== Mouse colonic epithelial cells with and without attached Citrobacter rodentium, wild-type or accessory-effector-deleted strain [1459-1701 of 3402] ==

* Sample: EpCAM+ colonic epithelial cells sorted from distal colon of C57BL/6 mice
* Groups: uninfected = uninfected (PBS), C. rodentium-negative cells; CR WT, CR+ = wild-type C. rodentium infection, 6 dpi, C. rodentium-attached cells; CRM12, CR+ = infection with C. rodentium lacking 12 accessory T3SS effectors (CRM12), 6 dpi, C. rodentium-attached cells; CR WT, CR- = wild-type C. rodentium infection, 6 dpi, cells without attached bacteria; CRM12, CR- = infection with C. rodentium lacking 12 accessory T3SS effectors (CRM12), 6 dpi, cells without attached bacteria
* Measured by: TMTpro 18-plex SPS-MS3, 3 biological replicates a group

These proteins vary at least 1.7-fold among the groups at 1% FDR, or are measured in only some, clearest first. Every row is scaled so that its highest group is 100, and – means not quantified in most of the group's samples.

gene,accession,protein_name,organism,uninfected,"CR WT, CR+","CRM12, CR+","CR WT, CR-","CRM12, CR-"
yedD,D2TNS0,Putative lipoprotein,Citrobacter rodentium,–,100,37,–,–
Clybl,Q8R4N0,"Citramalyl-CoA lyase, mitochondrial",Mus musculus,100,43,51,37,48
rpsH,D2TMJ7,30S ribosomal protein S8,Citrobacter rodentium,–,100,27,–,–
Ostf1,Q62422,Osteoclast-stimulating factor 1,Mus musculus,100,34,36,63,60
ubiE,D2TV00,Ubiquinone/menaquinone biosynthesis C-methyltransferase UbiE,Citrobacter rodentium,–,100,36,–,–
Nvl,Q9DBY8,Nuclear valosin-containing protein-like,Mus musculus,37,51,58,100,85
Nol8,Q3UHX0,Nucleolar protein 8,Mus musculus,36,55,55,100,88
ROD_32991,D2TN73,Cytoplasmic protein,Citrobacter rodentium,–,100,34,–,–
Nhlrc2,Q8BZW8,NHL repeat-containing protein 2,Mus musculus,100,39,40,45,45
Denr,Q9CQJ6,Density-regulated protein,Mus musculus,100,40,37,53,61
Hnrnph2,P70333,Heterogeneous nuclear ribonucleoprotein H2,Mus musculus,100,44,40,59,58
Smc4,Q8CG47,Structural maintenance of chromosomes protein 4,Mus musculus,41,73,72,100,84
Nfkb1,P25799,Nuclear factor NF-kappa-B p105 subunit,Mus musculus,100,38,48,78,75
Slc1a1,P51906,Excitatory amino acid transporter 3,Mus musculus,41,69,78,100,98
Crat,P47934,Carnitine O-acetyltransferase,Mus musculus,100,49,54,40,48
Ubl4a,P21126,Ubiquitin-like protein 4A,Mus musculus,39,100,91,72,67
Fis1,Q9CQ92,Mitochondrial fission 1 protein,Mus musculus,100,35,42,63,67
Clic1,Q9Z1Q5,Chloride intracellular channel protein 1,Mus musculus,100,39,35,65,62
hfq,D2TN09,RNA-binding protein Hfq,Citrobacter rodentium,–,100,28,–,–
Lgals4,Q8K419,Galectin-4,Mus musculus,100,34,36,43,42
Mapre2,Q8R001,Microtubule-associated protein RP/EB family member 2,Mus musculus,100,40,40,43,41
Dhdds,Q99KU1,Dehydrodolichyl diphosphate synthase complex subunit Dhdds,Mus musculus,42,100,96,97,90
Actr2,P61161,Actin-related protein 2,Mus musculus,100,57,48,41,48
proC,D2TKX0,Pyrroline-5-carboxylate reductase,Citrobacter rodentium,–,100,37,–,–
Saa3,P04918,Serum amyloid A-3 protein,Mus musculus,33,91,51,83,100
rne,D2TTR9,Ribonuclease E,Citrobacter rodentium,–,100,35,–,–
Pwp1,Q99LL5,Periodic tryptophan protein 1 homolog,Mus musculus,41,75,77,100,94
Frmd4b,Q920B0,FERM domain-containing protein 4B,Mus musculus,40,100,96,55,61
Ablim2,Q8BL65,Actin-binding LIM protein 2,Mus musculus,100,54,57,38,47
Gucy2c,Q3UWA6,Guanylyl cyclase C,Mus musculus,43,74,76,100,94
ROD_05481,D2TLW7,Putative short chain dehydrogenase,Citrobacter rodentium,–,100,38,–,–
Lancl1,O89112,Glutathione S-transferase LANCL1,Mus musculus,100,44,48,39,46
ROD_09341,D2TRC1,Putative prophage lipoprotein,Citrobacter rodentium,–,100,37,–,–
Bach1,P97302,Transcription regulator protein BACH1,Mus musculus,42,88,88,100,92
Eps8l3,Q91WL0,Epidermal growth factor receptor kinase substrate 8-like protein 3,Mus musculus,100,42,45,39,45
Smoc2,Q8CD91,SPARC-related modular calcium-binding protein 2,Mus musculus,32,48,41,100,64
ROD_p321,D2TVE8,Conserved hypothetical plasmid protein,Citrobacter rodentium,–,100,32,–,–
pepT,D2TUC5,Peptidase T,Citrobacter rodentium,–,100,35,–,–
Epha4,Q03137,Ephrin type-A receptor 4,Mus musculus,33,53,51,100,83
Cfl2,P45591,Cofilin-2,Mus musculus,100,37,36,37,41
Tbcel,Q8C5W3,Tubulin-specific chaperone cofactor E-like protein,Mus musculus,100,42,39,41,44
Msi2,Q920Q6,RNA-binding protein Musashi homolog 2,Mus musculus,100,45,42,47,51
cydD,D2TRE1,Transport ATP-binding protein CydD,Citrobacter rodentium,–,100,41,–,–
Irs2,P81122,Insulin receptor substrate 2,Mus musculus,100,48,48,39,52
ROD_34511,D2TPX8,Putative sodium/hydrogen exchanger,Citrobacter rodentium,–,100,36,–,–
aroD,D2TGV6,3-dehydroquinate dehydratase,Citrobacter rodentium,–,100,29,–,–
lrhA,D2TH28,NADH dehydrogenase operon transcriptional regulator,Citrobacter rodentium,–,100,32,–,–
Gstm7,Q80W21,Glutathione S-transferase Mu 7,Mus musculus,100,25,43,42,52
ROD_42181,D2TJR7,YibL family ribosome-associated protein,Citrobacter rodentium,–,100,30,–,–
Vps35l,Q8BWQ6,VPS35 endosomal protein-sorting factor-like,Mus musculus,100,40,35,53,49
Coro1c,Q9WUM4,Coronin-1C,Mus musculus,100,39,43,59,71
Egfr,Q01279,Epidermal growth factor receptor,Mus musculus,45,100,93,85,80
Ablim1,Q8K4G5,Actin-binding LIM protein 1,Mus musculus,100,74,74,42,52
Ptpn6,P29351,Tyrosine-protein phosphatase non-receptor type 6,Mus musculus,100,40,38,46,48
Maob,Q8BW75,Amine oxidase [flavin-containing] B,Mus musculus,100,44,54,40,47
glnG,D2TUX3,DNA-binding transcriptional regulator NtrC,Citrobacter rodentium,–,100,35,–,–
Pacsin2,Q9WVE8,Protein kinase C and casein kinase substrate in neurons protein 2,Mus musculus,100,50,47,41,46
fruA,D2TRJ5,Fructose-specific PTS system EIIBC component,Citrobacter rodentium,–,100,36,–,–
regA,D2TIS0,Transcriptional regulator of virulence RegA,Citrobacter rodentium,–,100,40,–,–
deaD,D2TQ12,ATP-dependent RNA helicase DeaD,Citrobacter rodentium,–,100,37,–,–
fur,D2TNJ5,Ferric uptake regulation protein,Citrobacter rodentium,–,100,30,–,–
ptsG,D2TTT5,PTS system glucose-specific EIICB component,Citrobacter rodentium,–,100,32,–,–
Oxsr1,Q6P9R2,Serine/threonine-protein kinase OSR1,Mus musculus,100,56,50,40,42
Selenom,Q8VHC3,Selenoprotein M,Mus musculus,100,57,81,37,50
ROD_24561,D2TTE0,Ancillary SecYEG translocon subunit,Citrobacter rodentium,–,100,41,–,–
tsaD,D2TRR6,tRNA N6-adenosine threonylcarbamoyltransferase,Citrobacter rodentium,–,100,35,–,–
Klk1,P15947,Kallikrein-1,Mus musculus,100,61,68,37,46
pcnB,D2THF2,Poly(A) polymerase I,Citrobacter rodentium,–,100,40,–,–
Traf2,P39429,TNF receptor-associated factor 2,Mus musculus,100,41,57,87,82
tolR,D2TPE0,Tol-Pal system protein TolR,Citrobacter rodentium,–,100,41,–,–
Scmh1,Q8K214,Polycomb protein SCMH1,Mus musculus,37,60,79,100,87
pheS,D2TGU2,Phenylalanine--tRNA ligase alpha subunit,Citrobacter rodentium,–,100,34,–,–
Cmbl,Q8R1G2,Carboxymethylenebutenolidase homolog,Mus musculus,100,40,37,45,47
Ppm1a,P49443,Protein phosphatase 1A,Mus musculus,100,53,54,40,45
lpoA,D2TQ27,Penicillin-binding protein activator LpoA,Citrobacter rodentium,–,100,39,–,–
Nip7,Q9CXK8,60S ribosome subunit biogenesis protein NIP7 homolog,Mus musculus,30,41,51,100,68
Rplp1,P47955,Large ribosomal subunit protein P1,Mus musculus,78,46,37,90,100
bglX,D2TRF3,Periplasmic beta-glucosidase,Citrobacter rodentium,–,100,28,–,–
Ahcy,P50247,Adenosylhomocysteinase,Mus musculus,100,40,43,51,51
Ddx10,Q80Y44,Probable ATP-dependent RNA helicase DDX10,Mus musculus,40,59,59,100,94
Arpc2,Q9CVB6,Actin-related protein 2/3 complex subunit 2,Mus musculus,100,51,48,39,46
Pls3,Q99K51,Plastin-3,Mus musculus,100,45,50,43,47
Cyp4f3,Q99N16,Cytochrome P450 4F3,Mus musculus,100,51,60,38,45
Pebp1,P70296,Phosphatidylethanolamine-binding protein 1,Mus musculus,100,33,37,56,60
Bpnt1,Q9Z0S1,"3'(2'),5'-bisphosphate nucleotidase 1",Mus musculus,100,43,49,44,49
Sod3,O09164,Extracellular superoxide dismutase [Cu-Zn],Mus musculus,100,29,49,48,52
Tf,Q921I1,Serotransferrin,Mus musculus,37,100,92,100,94
escF,D2TKD9,T3SS structural protein EscF,Citrobacter rodentium,–,100,39,–,–
Acot6,Q32Q92,Acyl-coenzyme A thioesterase 6,Mus musculus,100,39,46,43,46
dnaJ,D2TGJ1,Chaperone protein DnaJ,Citrobacter rodentium,–,100,37,–,–
Msrb2,Q78J03,"Methionine-R-sulfoxide reductase B2, mitochondrial",Mus musculus,100,32,45,37,47
Papss1,Q60967,Bifunctional 3'-phosphoadenosine 5'-phosphosulfate synthase 1,Mus musculus,100,51,48,40,43
Ubxn1,Q922Y1,UBX domain-containing protein 1,Mus musculus,100,40,40,57,59
Clic4,Q9QYB1,Chloride intracellular channel protein 4,Mus musculus,100,47,53,37,33
lysC,D2TSP0,Aspartokinase,Citrobacter rodentium,–,100,38,–,–
Prdx2,Q61171,Peroxiredoxin-2,Mus musculus,100,35,45,71,60
cysA,D2TSG0,"Sulphate ABC transporter, ATP-binding protein",Citrobacter rodentium,–,100,39,–,–
Hprt1,P00493,Hypoxanthine-guanine phosphoribosyltransferase,Mus musculus,100,41,44,72,74
Rnf186,Q9D241,E3 ubiquitin-protein ligase RNF186,Mus musculus,33,33,43,100,71
Csk,P41241,Tyrosine-protein kinase CSK,Mus musculus,100,39,41,49,51
Clic6,Q8BHB9,Chloride intracellular channel protein 6,Mus musculus,100,39,45,67,70
Myzap,Q3UIJ9,Myocardial zonula adherens protein,Mus musculus,93,96,100,39,53
Hsph1,Q61699,Heat shock protein 105 kDa,Mus musculus,69,35,36,100,89
bamA,D2TI64,Outer membrane protein assembly factor BamA,Citrobacter rodentium,–,100,40,–,–
Cdca2,Q14B71,Cell division cycle-associated protein 2,Mus musculus,28,40,43,100,68
nanA,D2TP59,N-acetylneuraminate lyase,Citrobacter rodentium,–,100,31,–,–
Birc5,O70201,Baculoviral IAP repeat-containing protein 5,Mus musculus,31,39,34,100,86
ROD_16031,D2TJF1,Putative lipoprotein,Citrobacter rodentium,–,100,37,–,–
thiI,D2TL10,tRNA sulfurtransferase,Citrobacter rodentium,–,100,36,–,–
Vat1,Q62465,Synaptic vesicle membrane protein VAT-1 homolog,Mus musculus,100,72,70,40,43
Ccdc167,Q9D162,Coiled-coil domain-containing protein 167,Mus musculus,39,68,70,96,100
rpoE,D2TU31,RNA polymerase sigma factor,Citrobacter rodentium,–,100,32,–,–
Fndc3b,Q6NWW9,Fibronectin type III domain-containing protein 3B,Mus musculus,41,85,74,100,80
murI,D2TTI3,Glutamate racemase,Citrobacter rodentium,–,100,31,–,–
imp,D2TGF9,LPS-assembly protein LptD,Citrobacter rodentium,–,100,40,–,–
lolB,D2TLY2,Outer-membrane lipoprotein LolB,Citrobacter rodentium,–,100,43,–,–
Mdp1,Q9D967,Magnesium-dependent phosphatase 1,Mus musculus,100,40,43,41,49
Ano10,Q8BH79,Anoctamin-10,Mus musculus,100,54,59,44,48
wrbA,D2TT26,NAD(P)H dehydrogenase (quinone),Citrobacter rodentium,–,100,30,–,–
coaBC,D2TIW2,Coenzyme A biosynthesis bifunctional protein CoaBC,Citrobacter rodentium,–,100,36,–,–
map,D2TI55,Methionine aminopeptidase,Citrobacter rodentium,–,100,29,–,–
Rras,P10833,Ras-related protein R-Ras,Mus musculus,100,48,52,41,46
Nceh1,Q8BLF1,Neutral cholesterol ester hydrolase 1,Mus musculus,100,52,61,42,56
Gpi,P06745,Glucose-6-phosphate isomerase,Mus musculus,100,39,37,59,58
Slc49a4,Q8BFQ6,Solute carrier family 49 member 4,Mus musculus,42,100,96,97,98
udp,D2TV02,Uridine phosphorylase,Citrobacter rodentium,–,100,33,–,–
Vdac3,Q60931,Non-selective voltage-gated ion channel VDAC3,Mus musculus,100,45,51,42,49
carA,D2TGL9,Carbamoyl-phosphate synthase small chain,Citrobacter rodentium,–,100,34,–,–
Mat2b,Q99LB6,Methionine adenosyltransferase 2 subunit beta,Mus musculus,100,52,43,43,43
Sparcl1,P70663,SPARC-like protein 1,Mus musculus,86,100,98,35,42
ROD_14871,D2TIC4,GntR-family transcriptional regulator,Citrobacter rodentium,–,100,42,–,–
lolD,D2TTV5,Lipoprotein-releasing system ATP-binding protein LolD,Citrobacter rodentium,–,100,40,–,–
yihI,D2TUX5,Der GTPase-activating protein YihI,Citrobacter rodentium,–,100,35,–,–
Thnsl1,Q8BH55,Threonine synthase-like 1,Mus musculus,100,51,56,41,51
Uqcc1,Q9CWU6,Ubiquinol-cytochrome c reductase complex assembly factor 1,Mus musculus,41,56,70,100,94
Sp110,Q8BVK9,Sp110 nuclear body protein,Mus musculus,40,100,75,82,69
Dimt1,Q9D0D4,Dimethyladenosine transferase,Mus musculus,41,39,46,100,84
frdB,D2TMB4,Fumarate reductase iron-sulfur subunit,Citrobacter rodentium,–,100,42,–,–
ansB,D2TSY1,L-asparaginase 2,Citrobacter rodentium,–,100,30,–,–
aceF,D2THC6,Acetyltransferase component of pyruvate dehydrogenase complex,Citrobacter rodentium,–,100,41,–,–
pntB,D2TIA0,NAD(P) transhydrogenase subunit beta,Citrobacter rodentium,–,100,38,–,–
Kcnn4,O89109,Intermediate conductance calcium-activated potassium channel protein 4,Mus musculus,47,30,41,100,66
Slc5a6,Q5U4D8,Sodium-dependent multivitamin transporter,Mus musculus,100,38,51,94,80
Rpa1,Q8VEE4,Replication protein A 70 kDa DNA-binding subunit,Mus musculus,42,86,79,100,71
Dhfr,P00375,Dihydrofolate reductase,Mus musculus,100,40,39,53,47
Ccdc6,D3YZP9,Coiled-coil domain-containing protein 6,Mus musculus,100,44,32,48,51
hscA,D2TTY2,Chaperone protein HscA,Citrobacter rodentium,–,100,37,–,–
fdhE,D2TUA5,Protein FdhE homolog,Citrobacter rodentium,–,100,35,–,–
Rock1,P70335,Rho-associated protein kinase 1,Mus musculus,100,45,51,54,56
Mapk3,Q63844,Mitogen-activated protein kinase 3,Mus musculus,100,43,41,43,46
Spen,Q62504,Msx2-interacting protein,Mus musculus,43,100,94,86,76
Cyp3a13,Q64464,Cytochrome P450 3A13,Mus musculus,100,64,67,38,43
murG,D2TGM7,UDP-N-acetylglucosamine--N-acetylmuramyl-(pentapeptide) pyrophosphoryl-undecaprenol N-acetylglucosamine transferase,Citrobacter rodentium,–,100,37,–,–
Etfdh,Q921G7,"Electron transfer flavoprotein-ubiquinone oxidoreductase, mitochondrial",Mus musculus,100,49,54,44,51
Pgm3,Q9CYR6,Phosphoacetylglucosamine mutase,Mus musculus,100,36,40,49,48
Arpc4,P59999,Actin-related protein 2/3 complex subunit 4,Mus musculus,100,46,48,38,48
Tmem143,Q8VD26,Transmembrane protein 143,Mus musculus,100,43,55,44,51
slt,D2TTP6,peptidoglycan lytic exotransglycosylase,Citrobacter rodentium,–,100,41,–,–
ROD_08061,D2TQB7,Putative exported protein,Citrobacter rodentium,–,100,35,–,–
Mast2,Q60592,Microtubule-associated serine/threonine-protein kinase 2,Mus musculus,100,47,50,38,44
Pnpo,Q91XF0,Pyridoxine-5'-phosphate oxidase,Mus musculus,100,32,30,44,52
Fam118b,Q8C569,Protein FAM118B,Mus musculus,38,57,56,100,93
Mptx1,Q8R1M8,Mucosal pentraxin,Mus musculus,100,63,79,36,46
Phpt1,Q9DAK9,14 kDa phosphohistidine phosphatase,Mus musculus,100,40,40,56,63
frdA,D2TMB5,Fumarate reductase flavoprotein subunit,Citrobacter rodentium,–,100,40,–,–
Hexb,P20060,Beta-hexosaminidase subunit beta,Mus musculus,100,48,67,45,59
ROD_42551,D2TJV5,Putative outer membrane protein,Citrobacter rodentium,–,100,41,–,–
Macrod1,Q922B1,ADP-ribose glycohydrolase MACROD1,Mus musculus,100,47,52,33,40
Tcea1,P10711,Transcription elongation factor A protein 1,Mus musculus,100,43,46,76,82
Ppp1r1b,Q60829,Protein phosphatase 1 regulatory subunit 1B,Mus musculus,100,39,43,77,77
rhlE,D2TQB4,ATP-dependent RNA helicase RhlE,Citrobacter rodentium,–,100,30,–,–
htpX,D2TM47,Protease HtpX,Citrobacter rodentium,–,100,41,–,–
Msmo1,Q9CRA4,Methylsterol monooxygenase 1,Mus musculus,38,100,96,83,74
Mcm5,P49718,DNA replication licensing factor MCM5,Mus musculus,45,79,76,100,84
Slc39a5,Q9D856,Zinc transporter ZIP5,Mus musculus,100,38,57,52,80
Utp11,Q9CZJ1,Probable U3 small nucleolar RNA-associated protein 11,Mus musculus,35,40,52,100,73
Rdh11,Q9QYF1,Retinol dehydrogenase 11,Mus musculus,39,69,74,100,88
Pde4dip,Q80YT7,Myomegalin,Mus musculus,100,52,55,46,51
tolQ,D2TPD9,Tol-Pal system protein TolQ,Citrobacter rodentium,–,100,42,–,–
Cdkal1,Q91WE6,Threonylcarbamoyladenosine tRNA methylthiotransferase,Mus musculus,42,72,73,100,86
Ctif,Q6PEE2,CBP80/20-dependent translation initiation factor,Mus musculus,100,48,48,36,40
Creld2,Q9CYA0,Protein disulfide isomerase Creld2,Mus musculus,46,91,87,100,96
dnaE,D2TI71,DNA polymerase III subunit alpha,Citrobacter rodentium,–,100,37,–,–
Elovl7,Q9D2Y9,Very long chain fatty acid elongase 7,Mus musculus,42,89,100,79,87
P33monox,Q9DBN4,Putative monooxygenase p33MONOX,Mus musculus,100,40,52,61,77
Ano6,Q6P9J9,Anoctamin-6,Mus musculus,42,71,79,100,89
acrA,D2TLT9,Acriflavin resistance protein A,Citrobacter rodentium,–,100,39,–,–
Fabp4,P04117,"Fatty acid-binding protein, adipocyte",Mus musculus,60,95,100,18,23
Polrmt,Q8BKF1,"DNA-directed RNA polymerase, mitochondrial",Mus musculus,45,70,70,100,95
Eif4g2,Q62448,Eukaryotic translation initiation factor 4 gamma 2,Mus musculus,100,39,33,53,50
ROD_13631,D2TGW3,Putative FAD-binding oxidase,Citrobacter rodentium,–,100,43,–,–
Lrrc1,Q80VQ1,Leucine-rich repeat-containing protein 1,Mus musculus,100,51,48,44,54
Card19,Q9D1I2,Caspase recruitment domain-containing protein 19,Mus musculus,100,50,52,37,44
Tlr1,Q9EPQ1,Toll-like receptor 1,Mus musculus,42,59,59,100,90
Hmgb1,P63158,High mobility group protein B1,Mus musculus,100,37,41,72,72
Rheb,Q921J2,GTP-binding protein Rheb,Mus musculus,100,63,66,42,47
Sorbs1,Q62417,Sorbin and SH3 domain-containing protein 1,Mus musculus,100,62,59,38,48
Nucb2,P81117,Nucleobindin-2,Mus musculus,38,100,96,91,83
Tfcp2l1,Q3UNW5,Transcription factor CP2-like protein 1,Mus musculus,100,33,40,53,48
Vsig1,Q9D2J4,V-set and immunoglobulin domain-containing protein 1,Mus musculus,36,100,76,79,76
Prcp,Q7TMR0,Lysosomal Pro-X carboxypeptidase,Mus musculus,100,44,61,46,55
ftsX,D2TKU2,Cell division protein FtsX,Citrobacter rodentium,–,100,38,–,–
Eif4a2,P10630,Eukaryotic initiation factor 4A-II,Mus musculus,100,35,44,36,37
Cd47,Q61735,Leukocyte surface antigen CD47,Mus musculus,41,85,85,100,81
Phf1,Q9Z1B8,PHD finger protein 1,Mus musculus,100,57,51,39,43
Shtn1,Q8K2Q9,Shootin-1,Mus musculus,93,40,37,100,88
Coasy,Q9DBL7,Bifunctional coenzyme A synthase,Mus musculus,100,47,54,48,55
ROD_01981,D2TI81,YaeQ family protein,Citrobacter rodentium,–,100,40,–,–
Utp25,Q8BTT6,U3 small nucleolar RNA-associated protein 25 homolog,Mus musculus,35,42,44,80,100
Gsdmc3,Q8CB12,Gasdermin-C3,Mus musculus,100,34,47,64,67
sppA,D2TUK1,Protease 4,Citrobacter rodentium,–,100,41,–,–
Rrp36,Q3UFY0,Ribosomal RNA processing protein 36 homolog,Mus musculus,34,47,50,100,79
Ahcyl2,Q68FL4,Putative adenosylhomocysteinase 3,Mus musculus,100,41,51,45,58
Nmnat3,Q99JR6,Nicotinamide/nicotinic acid mononucleotide adenylyltransferase 3,Mus musculus,100,48,53,43,53
Fkbp11,Q9D1M7,Peptidyl-prolyl cis-trans isomerase FKBP11,Mus musculus,38,95,82,100,91
Pak2,Q8CIN4,Serine/threonine-protein kinase PAK 2,Mus musculus,100,39,36,49,52
Tnip1,Q9WUU8,TNFAIP3-interacting protein 1,Mus musculus,100,41,55,61,78
trpE,D2TL49,Anthranilate synthase component 1,Citrobacter rodentium,–,100,39,–,–
Cisd3,B1AR13,"CDGSH iron-sulfur domain-containing protein 3, mitochondrial",Mus musculus,100,44,52,45,51
Neu1,O35657,Sialidase-1,Mus musculus,100,53,64,39,54
Atl1,Q8BH66,Atlastin-1,Mus musculus,100,40,42,45,47
Mgst3,Q9CPU4,"Glutathione S-transferase 3, mitochondrial",Mus musculus,100,41,42,29,32
ROD_14801,D2TIB8,UPF0482 protein ROD_14801,Citrobacter rodentium,–,100,37,–,–
Txnrd1,Q9JMH6,"Thioredoxin reductase 1, cytoplasmic",Mus musculus,100,37,38,54,54
Rrp8,Q9DB85,Ribosomal RNA-processing protein 8,Mus musculus,40,60,62,100,86
Hmga2,P52927,High mobility group protein HMGI-C,Mus musculus,100,36,54,48,60
Ccdc137,Q8R0K4,Coiled-coil domain-containing protein 137,Mus musculus,43,52,56,100,96
Rflnb,Q5SVD0,Refilin-B,Mus musculus,40,100,86,57,63
Acp1,Q9D358,Low molecular weight phosphotyrosine protein phosphatase,Mus musculus,100,38,39,63,69
Prag1,Q571I4,Inactive tyrosine-protein kinase PRAG1,Mus musculus,46,100,72,44,47
Tes,P47226,Testin,Mus musculus,100,40,47,47,50
Hspb1,P14602,Heat shock protein beta-1,Mus musculus,89,100,93,40,37
Siae,P70665,Sialate O-acetylesterase,Mus musculus,100,36,48,42,48
Hmgcs1,Q8JZK9,"Hydroxymethylglutaryl-CoA synthase, cytoplasmic",Mus musculus,42,100,71,66,53
fdoG,D2TUA2,"Formate dehydrogenase-O, major subunit",Citrobacter rodentium,–,100,41,–,–
seqA,D2TNJ9,Negative modulator of initiation of replication,Citrobacter rodentium,–,100,37,–,–
Sirt3,Q8R104,NAD-dependent protein deacetylase sirtuin-3,Mus musculus,100,41,48,42,49
Appl2,Q8K3G9,DCC-interacting protein 13-beta,Mus musculus,100,44,46,47,49
wzzB,D2TQI2,Chain length determinant protein,Citrobacter rodentium,–,100,45,–,–
Pde7a,P70453,"High affinity 3',5'-cyclic-AMP phosphodiesterase 7A",Mus musculus,100,43,52,49,64
Kif20a,P97329,Kinesin-like protein KIF20A,Mus musculus,36,42,44,100,85
Fndc3a,Q8BX90,Fibronectin type-III domain-containing protein 3A,Mus musculus,46,100,95,66,62
Adprh,P54923,ADP-ribosylhydrolase ARH1,Mus musculus,100,45,42,41,44